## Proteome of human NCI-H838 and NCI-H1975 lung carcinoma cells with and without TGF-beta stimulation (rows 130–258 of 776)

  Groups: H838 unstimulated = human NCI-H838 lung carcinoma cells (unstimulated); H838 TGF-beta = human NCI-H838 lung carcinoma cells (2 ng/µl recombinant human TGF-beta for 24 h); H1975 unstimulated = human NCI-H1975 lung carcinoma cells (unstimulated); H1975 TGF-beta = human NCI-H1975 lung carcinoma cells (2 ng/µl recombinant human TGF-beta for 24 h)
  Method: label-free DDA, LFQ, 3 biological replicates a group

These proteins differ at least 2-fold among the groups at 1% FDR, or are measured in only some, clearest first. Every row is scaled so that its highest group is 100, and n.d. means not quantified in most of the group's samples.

gene	description	H838 unstimulated	H838 TGF-beta	H1975 unstimulated	H1975 TGF-beta
ASL	Argininosuccinate lyase	19	28	72	100
MYH9	Myosin-9	31	33	79	100
CD9	CD9 antigen	18	19	91	100
ABCD3	ATP-binding cassette sub-family D member 3	99	100	24	23
VPS33B	Vacuolar protein sorting-associated protein 33B	98	100	17	18
DNMT1	DNA (cytosine-5)-methyltransferase 1	19	12	100	57
TALDO1	Transaldolase	100	99	26	23
CAP2	Adenylyl cyclase-associated protein 2	100	98	19	25
SOD1	Superoxide dismutase [Cu-Zn]	81	100	22	24
RAB13	Ras-related protein Rab-13	86	100	28	28
NUCB2	Nucleobindin-2	98	100	36	17
FLNA	Filamin-A	31	34	71	100
CTSD	Cathepsin D	34	31	100	99
UBE4B	Ubiquitin conjugation factor E4 B	86	100	19	68
GLB1	Beta-galactosidase	97	100	24	30
SERPINE1	Plasminogen activator inhibitor 1	n.d.	10	n.d.	100
PLEK2	Pleckstrin-2	n.d.	13	22	100
PHGDH	D-3-phosphoglycerate dehydrogenase	100	98	31	32
RALB	Ras-related protein Ral-B	24	24	70	100
CTNNA1	Catenin alpha-1	24	24	95	100
JUP	Junction plakoglobin	24	23	79	100
ACOX3	Peroxisomal acyl-coenzyme A oxidase 3	96	100	n.d.	18
STOM	Stomatin	30	28	96	100
UBE2N/UBE2NL	Ubiquitin-conjugating enzyme E2 N	100	94	31	24
PLOD2	Procollagen-lysine,2-oxoglutarate 5-dioxygenase 2	89	100	24	39
EGFR	Epidermal growth factor receptor	14	n.d.	78	100
PRDX5	Peroxiredoxin-5, mitochondrial	100	92	29	25
CFL1	Cofilin-1	100	98	31	31
ACTN1	Alpha-actinin-1	30	31	77	100
POGLUT3	Protein O-glucosyltransferase 3	100	89	10	n.d.
EMD	Emerin	29	32	88	100
MTHFD1	C-1-tetrahydrofolate synthase, cytoplasmic	36	34	100	92
COTL1	Coactosin-like protein	28	28	100	87
PNP	Purine nucleoside phosphorylase	30	33	86	100
OTUB1	Ubiquitin thioesterase OTUB1	100	92	33	22
F11R	Junctional adhesion molecule A	16	n.d.	100	99
CARM1	Histone-arginine methyltransferase CARM1	22	20	77	100
RSU1	Ras suppressor protein 1	100	91	28	24
GLUD1/GLUD2	Glutamate dehydrogenase 1, mitochondrial	34	35	100	88
KANK2	KN motif and ankyrin repeat domain-containing protein 2	66	100	18	26
FLOT2	Flotillin-2	100	76	29	28
BIN1	Myc box-dependent-interacting protein 1	100	70	20	16
CACYBP	Calcyclin-binding protein	98	100	41	33
SHMT2	Serine hydroxymethyltransferase, mitochondrial	33	32	100	87
ACACA	Acetyl-CoA carboxylase 1	33	30	87	100
SVIL	Supervillin	100	93	18	11
FERMT2	Fermitin family homolog 2	88	100	30	57
PPID	Peptidyl-prolyl cis-trans isomerase D	100	99	32	25
ARF5	ADP-ribosylation factor 5	25	25	87	100
CAPN2	Calpain-2 catalytic subunit	31	33	84	100
TNFAIP2	Tumor necrosis factor alpha-induced protein 2	14	n.d.	100	91
CLCC1	Chloride channel CLIC-like protein 1	81	100	14	24
MYO18A	Unconventional myosin-XVIIIa	31	23	100	70
TRAP1	Heat shock protein 75 kDa, mitochondrial	38	36	95	100
CD63	CD63 antigen	21	23	84	100
ATP2B1	Plasma membrane calcium-transporting ATPase 1	100	98	25	30
ME1	NADP-dependent malic enzyme	93	100	32	32
TUBB3	Tubulin beta-3 chain	30	29	83	100
SNX9	Sorting nexin-9	100	81	18	14
TRIP6	Thyroid receptor-interacting protein 6	30	27	100	89
GGCT	Gamma-glutamylcyclotransferase	27	29	100	82
NIBAN2	Protein Niban 2	33	29	100	91
PIP4K2C	Phosphatidylinositol 5-phosphate 4-kinase type-2 gamma	31	27	100	88
RDH11	Retinol dehydrogenase 11	33	33	95	100
SERPINH1	Serpin H1	97	100	37	39
RELA	Transcription factor p65	100	100	25	35
FBXO2	F-box only protein 2	100	87	27	34
UBA2	SUMO-activating enzyme subunit 2	100	98	38	36
CUL3	Cullin-3	100	87	36	21
BAG2	BAG family molecular chaperone regulator 2	100	82	20	23
RBM15	RNA-binding protein 15	100	83	40	19
MAP3K20	Mitogen-activated protein kinase kinase kinase 20	100	98	19	29
NIT2	Omega-amidase NIT2	100	94	35	32
KPNA2	Importin subunit alpha-1	35	30	100	49
PARK7	Parkinson disease protein 7	94	100	38	31
FLOT1	Flotillin-1	100	93	28	16
DDAH2	Putative hydrolase DDAH2	90	100	30	34
TP53BP1	TP53-binding protein 1	91	100	27	34
CKAP4	Cytoskeleton-associated protein 4	97	100	30	31
HPCAL1/HPCA/NCALD	Hippocalcin-like protein 1	25	22	100	71
AKAP12	A-kinase anchor protein 12	100	96	n.d.	22
HTATSF1	17S U2 SnRNP complex component HTATSF1	18	16	100	92
ATP1B1	Sodium/potassium-transporting ATPase subunit beta-1	100	91	28	30
TGM2	Protein-glutamine gamma-glutamyltransferase 2	37	34	39	100
YKT6	Synaptobrevin homolog YKT6	34	37	83	100
ITGAV	Integrin alpha-V	86	92	30	100
CLUH	Clustered mitochondria protein homolog	26	21	100	97
IGF2R	Cation-independent mannose-6-phosphate receptor	97	100	26	44
GLRX3	Glutaredoxin-3	35	32	100	94
BASP1	Brain acid soluble protein 1	100	44	16	7
SPAG9	C-Jun-amino-terminal kinase-interacting protein 4	32	33	83	100
PA2G4	Proliferation-associated protein 2G4	36	38	100	87
HK2	Hexokinase-2	35	32	100	90
DRAP1	Dr1-associated corepressor	100	94	28	34
GNA13	Guanine nucleotide-binding protein subunit alpha-13	30	28	71	100
LMNB2	Lamin-B2	36	40	100	100
UGDH	UDP-glucose 6-dehydrogenase	38	39	98	100
EHD2	EH domain-containing protein 2	36	31	95	100
HSPB1	Heat shock protein beta-1	35	43	100	93
CAV1	Caveolin-1	33	31	74	100
TRMT1	tRNA (guanine(26)-N(2))-dimethyltransferase	31	26	100	76
KRAS	GTPase KRas	76	100	22	31
PGP	Glycerol-3-phosphate phosphatase	33	31	100	87
GOLT1B	Vesicle transport protein GOT1B	98	100	19	n.d.
DHRS7	Dehydrogenase/reductase SDR family member 7	31	31	92	100
TBL2	Transducin beta-like protein 2	34	35	95	100
AGK	Acylglycerol kinase, mitochondrial	42	33	100	98
SLC39A14	Metal cation symporter ZIP14	72	100	24	n.d.
CDK2	Cyclin-dependent kinase 2	33	26	100	69
HMGN2	Non-histone chromosomal protein HMG-17	100	87	40	23
DLD	Dihydrolipoyl dehydrogenase, mitochondrial	41	41	88	100
CSNK2A2	Casein kinase II subunit alpha'	100	88	33	30
OPA1	Dynamin-like GTPase OPA1, mitochondrial	38	33	92	100
HMGB2	High mobility group protein B2	31	32	100	89
MAVS	Mitochondrial antiviral-signaling protein	27	31	100	89
ITGB5	Integrin beta-5	100	91	23	47
SPTB	Spectrin beta chain, erythrocytic	n.d.	n.d.	100	11
HKDC1	Hexokinase HKDC1	n.d.	n.d.	28	100
MRPS35	Small ribosomal subunit protein mS35	100	86	42	31
ATP1A1	Sodium/potassium-transporting ATPase subunit alpha-1	99	100	44	40
GARS1	Glycine--tRNA ligase	43	42	87	100
MCCC1	Methylcrotonoyl-CoA carboxylase subunit alpha, mitochondrial	25	29	100	93
COPS4	COP9 signalosome complex subunit 4	100	88	41	33
PPL	Periplakin	85	69	100	23
RAB3D	Ras-related protein Rab-3D	38	25	100	93
ESD	S-formylglutathione hydrolase	99	100	30	28
FAM50A	Protein FAM50A	31	36	96	100
CNN3	Calponin-3	100	92	34	46
ELP1	Elongator complex protein 1	23	21	100	95